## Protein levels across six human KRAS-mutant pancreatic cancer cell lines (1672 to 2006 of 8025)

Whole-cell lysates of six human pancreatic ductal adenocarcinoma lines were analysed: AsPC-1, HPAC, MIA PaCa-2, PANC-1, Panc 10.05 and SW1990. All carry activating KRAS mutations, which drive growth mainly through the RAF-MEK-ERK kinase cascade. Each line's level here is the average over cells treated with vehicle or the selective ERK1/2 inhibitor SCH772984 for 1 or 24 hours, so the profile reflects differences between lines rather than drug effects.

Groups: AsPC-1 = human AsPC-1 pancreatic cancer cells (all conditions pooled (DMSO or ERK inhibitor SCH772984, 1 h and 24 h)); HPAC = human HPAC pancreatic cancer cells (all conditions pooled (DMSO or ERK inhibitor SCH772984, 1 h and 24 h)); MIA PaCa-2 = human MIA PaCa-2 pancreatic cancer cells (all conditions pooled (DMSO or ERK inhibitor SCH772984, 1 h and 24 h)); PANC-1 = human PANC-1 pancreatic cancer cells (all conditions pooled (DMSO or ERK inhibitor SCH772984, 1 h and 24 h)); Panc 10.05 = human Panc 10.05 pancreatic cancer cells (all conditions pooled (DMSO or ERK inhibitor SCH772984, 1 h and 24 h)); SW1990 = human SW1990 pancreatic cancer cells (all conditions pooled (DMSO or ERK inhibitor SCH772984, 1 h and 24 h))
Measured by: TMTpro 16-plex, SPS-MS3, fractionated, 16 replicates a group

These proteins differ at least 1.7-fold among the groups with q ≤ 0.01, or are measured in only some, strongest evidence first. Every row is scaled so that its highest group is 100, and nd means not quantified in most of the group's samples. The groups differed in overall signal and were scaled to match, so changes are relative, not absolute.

| gene | AsPC-1 | HPAC | MIA PaCa-2 | PANC-1 | Panc 10.05 | SW1990 |
| --- | --- | --- | --- | --- | --- | --- |
| CRIPT | 60 | 86 | 22 | 50 | 100 | 5 |
| TRAF7 | 55 | 6 | 5 | 37 | 49 | 100 |
| ARHGAP29 | 21 | 40 | 5 | 69 | 100 | 23 |
| PLEKHF1 | nd | 35 | 5 | 100 | nd | 5 |
| MTUS1 | 100 | 30 | nd | nd | 20 | 5 |
| L1RE1 | 43 | 14 | 100 | 11 | 5 | 79 |
| CPNE8 | 5 | nd | 31 | 100 | 27 | 28 |
| NSD1 | nd | 100 | 96 | 66 | nd | 5 |
| GDF15 | 20 | 71 | nd | 100 | 5 | 87 |
| HAUS5 | 7 | 19 | 35 | 15 | 100 | 5 |
| ZNF574 | 5 | 100 | 60 | 33 | 47 | 27 |
| HAT1 | 5 | 64 | 100 | 42 | 12 | 10 |
| HDHD2 | 100 | 78 | 76 | 37 | 8 | 5 |
| USP40 | 38 | 39 | 47 | 5 | 100 | 12 |
| ZNF462 | 63 | nd | 5 | nd | 7 | 100 |
| FBXO7 | 23 | 16 | 49 | 20 | 5 | 100 |
| DGAT1 | 100 | 29 | 5 | 28 | 54 | 39 |
| WLS | 100 | 51 | 89 | 17 | 5 | 23 |
| BEND3 | 5 | 42 | 82 | 100 | 45 | 58 |
| MRTFB | 11 | 21 | 5 | 100 | 35 | 21 |
| HERPUD1 | 33 | 26 | 5 | nd | 86 | 100 |
| ZNF106 | nd | 30 | 100 | 53 | 5 | 23 |
| SZRD1 | 9 | 5 | 8 | 14 | 100 | 20 |
| MT-CYB | 100 | 40 | 5 | 28 | 49 | 23 |
| STXBP4 | 5 | 27 | 44 | 43 | 16 | 100 |
| RNF113A | 100 | 5 | 34 | 81 | 15 | 33 |
| SYF2 | 100 | 80 | 5 | 98 | 25 | 37 |
| MAP4K3 | 17 | 23 | 9 | 18 | 100 | 5 |
| ARRDC1 | 71 | 14 | 9 | nd | 100 | 5 |
| METTL16 | 5 | 73 | 100 | 59 | 38 | 40 |
| GNE | 100 | 84 | 30 | 51 | 5 | 23 |
| PPP1R13B | 100 | 5 | 61 | 8 | nd | 70 |
| PTMS | 50 | 85 | 100 | 71 | 5 | 22 |
| NAGA | 30 | 100 | 10 | 5 | 13 | 20 |
| FPGT | 74 | 76 | 100 | 62 | 8 | 5 |
| CD99 | 30 | 12 | 34 | 16 | 5 | 100 |
| FAM120C | 7 | nd | 100 | 69 | 5 | 21 |
| CRIP2 | 7 | 5 | 20 | 35 | 6 | 100 |
| ALDH8A1 | 100 | nd | 2 | 10 | nd | nd |
| ZMIZ1 | 5 | 100 | 51 | 24 | 17 | 91 |
| PIK3R3 | nd | nd | 18 | 100 | nd | 5 |
| ARHGAP30 | nd | nd | nd | nd | 5 | 100 |
| TMEM63A | 14 | 100 | 9 | 8 | 11 | 5 |
| FRK | 100 | 20 | nd | nd | 5 | nd |
| ARL3 | 5 | 55 | 64 | 100 | 11 | 12 |
| MYO9A | 51 | 6 | 40 | 7 | 100 | 5 |
| NCBP3 | 74 | 26 | 20 | 100 | 5 | 14 |
| FKBP7 | nd | 97 | 5 | 49 | nd | 100 |
| MSRB3 | 32 | nd | 13 | 100 | 5 | 61 |
| RAB27A | 9 | 5 | 100 | 6 | 34 | 33 |
| ATPSCKMT | nd | 36 | 8 | 5 | 100 | 12 |
| OSTF1 | 26 | 59 | 5 | 19 | 100 | 24 |
| MARK3 | 23 | 20 | 55 | 49 | 5 | 100 |
| ADA | 15 | 36 | 29 | 100 | 5 | 33 |
| PRRG1 | 14 | 100 | nd | nd | 32 | 5 |
| PNPLA2 | 12 | 5 | 100 | 64 | 46 | nd |
| KNSTRN | 5 | 30 | 100 | 59 | 42 | 56 |
| ITPRID2 | 100 | 75 | 5 | 60 | 74 | 30 |
| CADM4 | nd | nd | nd | nd | 3 | 100 |
| PLEKHA1 | 26 | 100 | 5 | 39 | 70 | 6 |
| PTTG1IP | 16 | 100 | 7 | 16 | 5 | 18 |
| TCF7L2 | 100 | 95 | nd | 15 | nd | 5 |
| FSCN1 | 82 | 41 | 5 | 51 | 32 | 100 |
| CDC34 | 24 | 44 | 100 | 20 | 5 | 25 |
| ARHGAP42 | 100 | 43 | nd | 15 | 31 | 5 |
| PCBD2 | 5 | 7 | 8 | 6 | 100 | 63 |
| SMYD4 | 15 | 11 | 100 | 5 | nd | 9 |
| CEP97 | 5 | 26 | 35 | 100 | 30 | 38 |
| SIK2 | 18 | nd | 5 | 44 | nd | 100 |
| TMED5 | 6 | 100 | 36 | 67 | 47 | 6 |
| BAG4 | 25 | 100 | 39 | 6 | 8 | 28 |
| SKP2 | 17 | 100 | 20 | 13 | 48 | 6 |
| GON4L | 6 | 85 | 100 | 32 | 11 | 33 |
| EFHD1 | nd | 5 | nd | 100 | nd | nd |
| MYO5A | 6 | 13 | 14 | 100 | 13 | 16 |
| SLC9B2 | 25 | 100 | nd | nd | nd | 6 |
| TOPORS | 31 | nd | 100 | 23 | nd | 6 |
| SLC12A9 | 100 | 9 | 39 | 31 | 6 | 14 |
| AARSD1 | 30 | 32 | 31 | 6 | 100 | 41 |
| ACBD5 | 100 | 8 | 6 | 6 | 8 | 23 |
| KCTD14 | 6 | 25 | nd | 100 | 34 | 22 |
| HTT | 38 | 19 | 28 | 6 | 100 | 17 |
| HIRA | 100 | 47 | 46 | 43 | 6 | 42 |
| UNC13B | 54 | 11 | 6 | 100 | 33 | 17 |
| TPM1 | 8 | 6 | 6 | 40 | 8 | 100 |
| ZFP36 | 27 | nd | nd | 100 | 30 | 5 |
| VANGL1 | nd | 100 | 7 | 7 | 6 | 11 |
| TSPYL2 | nd | nd | 100 | 3 | nd | 6 |
| FOXO1 | 100 | 6 | nd | nd | nd | 10 |
| P3H1 | 6 | 9 | 99 | 100 | nd | 42 |
| TRIM44 | 6 | 6 | 14 | 39 | 78 | 100 |
| KMT2B | 6 | 68 | 100 | 60 | 18 | 58 |
| MT1A | nd | nd | 100 | nd | nd | 4 |
| CHMP2B | 26 | 13 | 6 | 6 | 50 | 100 |
| RASSF3 | nd | 6 | 6 | 100 | 25 | nd |
| DNLZ | 21 | 18 | 40 | 49 | 100 | 6 |
| SDHC | 30 | 89 | 100 | 17 | 45 | 6 |
| GLE1 | 57 | 6 | 76 | 100 | 83 | 48 |
| RAD1 | 9 | 37 | 100 | 38 | 6 | 8 |
| RBPJ | 100 | 30 | 10 | 48 | 33 | 6 |
| JUNB | 46 | 100 | 32 | 6 | 67 | 49 |
| AP3S2 | 27 | 6 | 71 | 10 | 100 | 37 |
| SMURF1 | 100 | 6 | 12 | nd | 15 | 21 |
| NR2C2AP | 100 | 6 | 55 | 26 | 46 | 48 |
| NFKB2 | 34 | 39 | 6 | 79 | 100 | 60 |
| ATF7 | 100 | 26 | 6 | 71 | 16 | 34 |
| CRBN | 55 | 6 | 97 | 100 | 6 | 99 |
| TCHP | nd | nd | nd | nd | 4 | 100 |
| EI24 | 70 | 100 | 27 | 41 | 93 | 6 |
| SULT1A4/SULT1A3 | 100 | nd | nd | nd | 6 | 42 |
| MYORG | 100 | 6 | nd | nd | 29 | 75 |
| DAB2IP | 40 | 40 | 100 | 31 | 25 | 6 |
| NDUFS7 | 26 | 100 | 24 | 20 | 6 | 17 |
| RBL2 | 100 | nd | nd | 6 | 27 | 22 |
| ZFHX3 | 6 | nd | 6 | nd | 100 | 25 |
| DNPH1 | 66 | 6 | 48 | 67 | 32 | 100 |
| GDPD3 | 6 | nd | nd | nd | 100 | 44 |
| PPP6R2 | 16 | 20 | 36 | 6 | 100 | 14 |
| FAM168A | 13 | 67 | 41 | 100 | 70 | 6 |
| TFAP4 | 61 | 10 | 25 | 6 | 100 | 70 |
| REXO1 | 95 | 100 | nd | nd | nd | 6 |
| NDUFAF8 | 17 | 45 | 100 | 16 | 12 | 6 |
| TMEM65 | 6 | 65 | nd | 100 | 9 | 27 |
| TIMM22 | 33 | nd | 6 | 8 | 100 | 63 |
| TCF3 | 6 | 11 | 100 | 6 | 12 | 21 |
| TRIM2 | 14 | 100 | nd | 21 | 6 | 87 |
| PHF1 | 100 | 23 | 6 | 28 | 85 | 48 |
| YOD1 | 9 | nd | 6 | 37 | 8 | 100 |
| EIF1B | 15 | 100 | 39 | 47 | 6 | nd |
| PSMB9 | 19 | 6 | 11 | 15 | 99 | 100 |
| USP33 | 43 | 96 | 6 | 100 | nd | 33 |
| ENDOD1 | 100 | 9 | 6 | 51 | 20 | 68 |
| MSI2 | 11 | 100 | 46 | 44 | 12 | 6 |
| ATF6 | 23 | nd | 100 | 6 | 41 | 11 |
| FGF2 | 6 | nd | 100 | 7 | nd | 10 |
| CENPS | 50 | 56 | 37 | 100 | nd | 6 |
| CAPN7 | 100 | 92 | 55 | 6 | 73 | 33 |
| PHAF1 | nd | nd | 100 | 9 | 28 | 6 |
| STAT6 | 100 | 42 | 12 | 6 | 58 | 26 |
| SIRT3 | 45 | 11 | 50 | 59 | 100 | 6 |
| KLK11 | 100 | nd | nd | nd | nd | 2 |
| HDHD3 | 100 | 10 | 10 | 15 | 30 | 6 |
| RNF170 | 64 | 100 | 16 | nd | nd | 6 |
| FBXO30 | 50 | 20 | 100 | 29 | 6 | 47 |
| PLEKHG3 | 21 | 84 | 6 | 10 | 100 | 87 |
| TANC1 | 100 | 37 | 12 | 38 | 6 | 32 |
| MCFD2 | 6 | 14 | 30 | 10 | 18 | 100 |
| SNX15 | 39 | 31 | 29 | 100 | 27 | 6 |
| DPY19L4 | 100 | 72 | 6 | nd | 70 | 12 |
| LRRC8C | nd | 43 | 6 | 100 | nd | 13 |
| ABL1 | 6 | 29 | 100 | 33 | 79 | 31 |
| CEP83 | 12 | nd | 12 | 100 | 6 | nd |
| MMP15 | 100 | 6 | nd | nd | 62 | 13 |
| TMEM245 | 41 | 78 | 20 | 54 | 100 | 6 |
| FADS2 | 10 | nd | 4 | 100 | nd | 7 |
| CENPI | 13 | nd | 100 | 11 | 6 | 8 |
| ZNF444 | nd | 6 | 12 | 100 | 6 | 13 |
| SLC17A5 | 29 | 30 | 28 | 35 | 100 | 6 |
| RAP2A | nd | 18 | 100 | 30 | nd | 6 |
| TMEM102 | 6 | 26 | nd | nd | 100 | nd |
| TMCO6 | 23 | 22 | 28 | 6 | 100 | 22 |
| LIAT1 | 6 | nd | 100 | nd | nd | nd |
| MLXIP | 20 | nd | 15 | 100 | 13 | 6 |
| ABCB8 | 100 | 19 | 52 | 50 | 6 | 29 |
| FKBP11 | 78 | 11 | nd | nd | 6 | 100 |
| LRRC14 | 100 | 17 | 12 | 40 | 94 | 6 |
| SLFN11 | 16 | 6 | nd | 12 | 34 | 100 |
| NRP2 | 6 | 100 | 12 | nd | nd | 61 |
| MT-ND4 | 34 | 89 | 6 | 35 | 100 | nd |
| MRPL34 | 9 | 6 | 14 | 13 | 20 | 100 |
| MAPK3 | 15 | 6 | 6 | 11 | 100 | 35 |
| SP4 | 6 | 17 | 44 | 32 | 100 | 21 |
| MIB2 | nd | 6 | 100 | nd | nd | 37 |
| FIBP | 67 | 27 | 62 | 6 | 100 | 69 |
| NXT1 | 38 | 63 | 92 | 51 | 100 | 6 |
| GLCE | 76 | 6 | nd | 79 | 100 | 75 |
| FBXO4 | 22 | 100 | 45 | 17 | 7 | 6 |
| UBE2T | 100 | 19 | 6 | 14 | 11 | 13 |
| G6PC3 | nd | 6 | 100 | 17 | 17 | 14 |
| NSMCE3 | 32 | 36 | 100 | 47 | 6 | 11 |
| NET1 | 14 | 83 | 100 | nd | nd | 6 |
| FASTKD1 | 30 | 32 | 100 | 20 | 8 | 6 |
| PISD | 62 | 100 | 41 | 6 | 25 | 49 |
| VWA3B | 40 | nd | 100 | 6 | 74 | 20 |
| CHML | 49 | 53 | 6 | 32 | 29 | 100 |
| NSMAF | 56 | 6 | 21 | 17 | 100 | 14 |
| CLMN | 42 | 69 | 6 | 59 | 100 | 48 |
| PTPN14 | 13 | 13 | 6 | 100 | 37 | 40 |
| TMEM109 | 16 | 6 | 18 | 25 | 11 | 100 |
| NRP1 | 100 | 27 | 6 | 54 | nd | 17 |
| ZFYVE19 | 100 | 13 | 31 | 17 | 6 | 30 |
| VPS54 | nd | nd | 63 | 100 | nd | 6 |
| JOSD2 | 100 | 30 | 42 | nd | nd | 6 |
| MRGBP | 56 | 6 | 63 | 47 | 30 | 100 |
| NADK | 16 | 6 | 15 | 8 | 100 | nd |
| ST7 | 22 | 34 | nd | 30 | 6 | 100 |
| LPIN2 | 100 | 17 | 36 | 64 | 69 | 6 |
| MED30 | 6 | 67 | 100 | 33 | 41 | 77 |
| MTA3 | 6 | 37 | 100 | 45 | 63 | 6 |
| INPP4A | 6 | 100 | 42 | 50 | 49 | 43 |
| ERG28 | 23 | 21 | 6 | nd | 100 | 29 |
| SIGIRR | 6 | 84 | nd | 26 | 100 | 21 |
| CEND1 | nd | nd | 6 | 100 | nd | nd |
| OSBPL6 | nd | nd | 6 | nd | 83 | 100 |
| ZBTB33 | nd | 6 | 100 | 6 | 41 | 7 |
| MAPKAP1 | 41 | 36 | nd | 6 | 100 | 15 |
| NEK4 | 61 | 22 | 6 | nd | nd | 100 |
| PDLIM2 | 46 | 6 | 7 | 6 | 37 | 100 |
| CCDC32 | 61 | 34 | 100 | 6 | 20 | 10 |
| CMTM7 | 6 | 100 | 14 | 38 | nd | 48 |
| MRPS18B | 62 | 52 | 48 | 100 | 6 | 32 |
| DNMT3A | nd | 87 | 100 | 34 | 71 | 6 |
| ELF1 | 100 | 39 | 90 | 6 | 66 | 55 |
| ENDOG | 26 | 72 | 100 | 10 | 89 | 6 |
| ELP4 | 100 | 6 | 49 | 21 | 39 | 39 |
| ROGDI | nd | 100 | 6 | 16 | 18 | 27 |
| KLF4 | 54 | 47 | nd | nd | 100 | 6 |
| TUBB8 | 27 | 45 | 16 | 28 | 6 | 100 |
| CLSTN1 | 26 | 6 | 25 | 24 | 100 | 13 |
| METTL8 | 20 | 53 | 100 | 6 | nd | 55 |
| WWC1 | 6 | 100 | nd | nd | 97 | 47 |
| E2F4 | 35 | 6 | 37 | 38 | 100 | 54 |
| PSMC3IP | 6 | 11 | nd | 11 | nd | 100 |
| DHRS2 | nd | 6 | nd | nd | 32 | 100 |
| IFT70B/IFT70A | nd | nd | 100 | 34 | nd | 6 |
| SCAPER | 13 | 19 | 6 | 100 | 16 | 16 |
| NR2C1 | 100 | 43 | 24 | nd | nd | 6 |
| MTCL2 | 30 | nd | 100 | 34 | 6 | 57 |
| TRIM14 | 11 | nd | 6 | 41 | 100 | 46 |
| TANGO6 | 22 | 10 | 100 | 6 | 39 | 11 |
| HLTF | 6 | 50 | 18 | 100 | 12 | 28 |
| KIF1A | 48 | 8 | 68 | 100 | 6 | 10 |
| CCDC85B | 6 | 66 | 100 | 72 | nd | 69 |
| CFDP1 | 20 | 13 | 15 | 9 | 6 | 100 |
| ZNF3 | 6 | 7 | nd | 100 | nd | 8 |
| MTG2 | 6 | 37 | nd | 30 | 100 | 10 |
| GARRE1 | 11 | nd | nd | 100 | nd | 6 |
| TSKU | 100 | 37 | nd | 63 | nd | 6 |
| DECR2 | 100 | 42 | 16 | 64 | 28 | 6 |
| CLCN3 | 100 | 78 | 11 | 27 | 68 | 6 |
| RIN1 | 100 | 6 | 31 | 47 | 34 | 37 |
| GINS4 | 6 | 22 | 100 | 11 | 27 | 9 |
| SENP5 | 11 | nd | 100 | 72 | nd | 6 |
| TYW1/TYW1B | 100 | 6 | 57 | 28 | 32 | 21 |
| HDAC4 | 6 | 20 | 100 | 29 | 38 | 11 |
| COMMD2 | 6 | 100 | nd | 55 | 30 | 52 |
| PHLPP1 | nd | 6 | 25 | 15 | 100 | nd |
| PMS1 | 37 | 30 | 40 | 100 | 81 | 6 |
| TRMU | 100 | 38 | 46 | 87 | 96 | 6 |
| MSL1 | 6 | 20 | 90 | 36 | 48 | 100 |
| CLEC3B | 73 | 9 | 6 | 12 | 27 | 100 |
| SREK1IP1 | 40 | nd | nd | 19 | 100 | 6 |
| PI4K2A | 6 | 52 | 46 | 100 | 69 | 49 |
| SRD5A3 | 6 | 47 | 12 | nd | 100 | nd |
| RMI1 | 6 | 13 | 100 | 21 | 13 | nd |
| TAOK3 | 100 | 21 | 6 | 21 | 34 | 49 |
| MOV10 | 100 | 27 | 29 | 50 | 23 | 6 |
| DLG5 | 95 | 6 | 32 | 73 | 100 | 22 |
| ANXA1 | 30 | 30 | 100 | 6 | 49 | 48 |
| VAMP5 | 8 | nd | 8 | 6 | nd | 100 |
| CDKN3 | 16 | 77 | 100 | 6 | 24 | 48 |
| CLDN7 | 56 | 71 | nd | nd | 100 | 6 |
| RUNX1 | 6 | 40 | 50 | nd | 62 | 100 |
| MTFR1L | 25 | 39 | 71 | 100 | 6 | 7 |
| MRPS18C | 17 | 46 | 6 | 30 | 100 | 24 |
| CTDP1 | 6 | 36 | 87 | 100 | 14 | 12 |
| RABIF | 19 | 9 | 15 | 100 | nd | 6 |
| ERMP1 | 40 | 100 | 57 | 14 | 75 | 6 |
| WDR35 | 100 | nd | 88 | 51 | 51 | 6 |
| ARHGAP12 | 100 | 57 | 93 | 30 | 6 | 31 |
| SLCO3A1 | 100 | 6 | nd | nd | nd | 13 |
| BST2 | 6 | nd | nd | nd | 100 | 85 |
| STIM2 | 22 | 20 | 6 | 89 | 76 | 100 |
| NDUFA8 | 46 | 17 | 35 | 45 | 6 | 100 |
| CHD7 | 6 | 100 | nd | 6 | 11 | 41 |
| GULP1 | 96 | 100 | nd | 79 | 88 | 6 |
| PCM1 | 100 | 16 | 31 | 7 | 6 | 32 |
| LGALS8 | 6 | 31 | 53 | 100 | 39 | 26 |
| PLS1 | 100 | 55 | 6 | 40 | 46 | 40 |
| FAM120B | 45 | 6 | 87 | 100 | 20 | 57 |
| HSPA12A | 100 | nd | nd | 6 | nd | nd |
| ICMT | 45 | 53 | 88 | 100 | 65 | 6 |
| DYNLT1 | 13 | 100 | 29 | 74 | 6 | 29 |
| POLD4 | 100 | nd | 12 | 6 | 19 | 70 |
| HID1 | 75 | 100 | 6 | nd | 15 | 44 |
| MED29 | 8 | 6 | 41 | 100 | 15 | 10 |
| COX7A2 | 78 | 70 | 55 | 100 | 6 | 61 |
| TUBG1/TUBG2 | 18 | 31 | 14 | 6 | 35 | 100 |
| LIPE | 34 | 100 | nd | nd | nd | 6 |
| KMT2C | 6 | 100 | 93 | 53 | 25 | 83 |
| TRADD | 64 | 6 | 39 | 21 | 36 | 100 |
| TNS3 | 56 | 25 | 80 | 100 | 6 | 63 |
| RTTN | 41 | 17 | 98 | 100 | 22 | 6 |
| OBI1 | 10 | 6 | 11 | 23 | 9 | 100 |
| DRAM2 | nd | 100 | 6 | nd | nd | nd |
| CARD10 | 6 | 11 | nd | nd | 15 | 100 |
| TUT4 | 15 | 6 | 27 | 100 | 23 | 15 |
| LEPROT | 87 | 100 | 6 | 76 | nd | 17 |
| SEPSECS | 100 | 6 | 51 | nd | nd | nd |
| UBP1 | 58 | 42 | 100 | 6 | 38 | 75 |
| BTBD2 | 100 | 22 | 85 | 6 | 83 | 7 |
| ZCCHC3 | 68 | 43 | 6 | 62 | 100 | 16 |
| SCARB1 | 62 | 6 | 100 | 97 | 11 | 21 |
| LBR | 37 | 52 | 20 | 6 | 14 | 100 |
| PITHD1 | 25 | 24 | 21 | 100 | 6 | 43 |
| FLYWCH1 | 6 | nd | 77 | 49 | nd | 100 |
| SEL1L3 | nd | 6 | nd | nd | 100 | nd |
| NAAA | 100 | nd | 6 | 6 | 27 | nd |
| TMEM238 | 27 | 100 | 13 | nd | 36 | 6 |
| RCE1 | 72 | 100 | nd | 52 | nd | 6 |
| LAMA5 | 10 | 44 | 6 | 53 | 100 | 87 |
| TRPS1 | 22 | 100 | nd | 32 | 6 | nd |
| SNAPC4 | 100 | 61 | 93 | 6 | 17 | 26 |
| TASOR | 100 | 94 | 62 | 95 | 63 | 6 |
| PLA2G15 | 29 | 12 | 100 | 44 | 6 | 28 |
| PAPSS2 | 90 | 28 | nd | 49 | 6 | 100 |
| R3HDM2 | 43 | 100 | 20 | 49 | nd | 6 |
| ZBTB1 | 7 | 57 | 100 | 6 | 26 | 65 |
| LIN54 | 35 | 100 | 22 | 6 | 19 | 13 |
| C9orf40 | 12 | 45 | 66 | 42 | 100 | 6 |
| COL6A1 | 100 | 16 | 19 | 11 | 6 | 84 |
| ANK2 | 6 | nd | 100 | nd | nd | 26 |
| MYD88 | 58 | 63 | 6 | 29 | 27 | 100 |
| ASAH1 | 84 | 100 | 9 | 8 | 20 | 6 |
| TIMM17B | 27 | 14 | 100 | 68 | 39 | 6 |
| KLHL26 | 6 | 7 | 36 | nd | nd | 100 |
| MEX3C | nd | 6 | 100 | nd | nd | 14 |
| CISD3 | 6 | 28 | nd | 17 | 100 | 57 |
| CCDC186 | 15 | 100 | 6 | 53 | 31 | 17 |
| MGAT4B | 100 | 20 | 48 | 7 | 7 | 6 |
| ERLIN2 | 100 | 39 | 44 | 6 | 22 | 40 |
| TUBA4A | 72 | 34 | nd | 6 | 9 | 100 |
| DOLK | 15 | 100 | nd | 6 | 15 | nd |
| VMP1 | 31 | 100 | nd | 34 | 6 | 11 |
| UBQLN2 | 6 | 30 | 100 | 23 | 52 | 29 |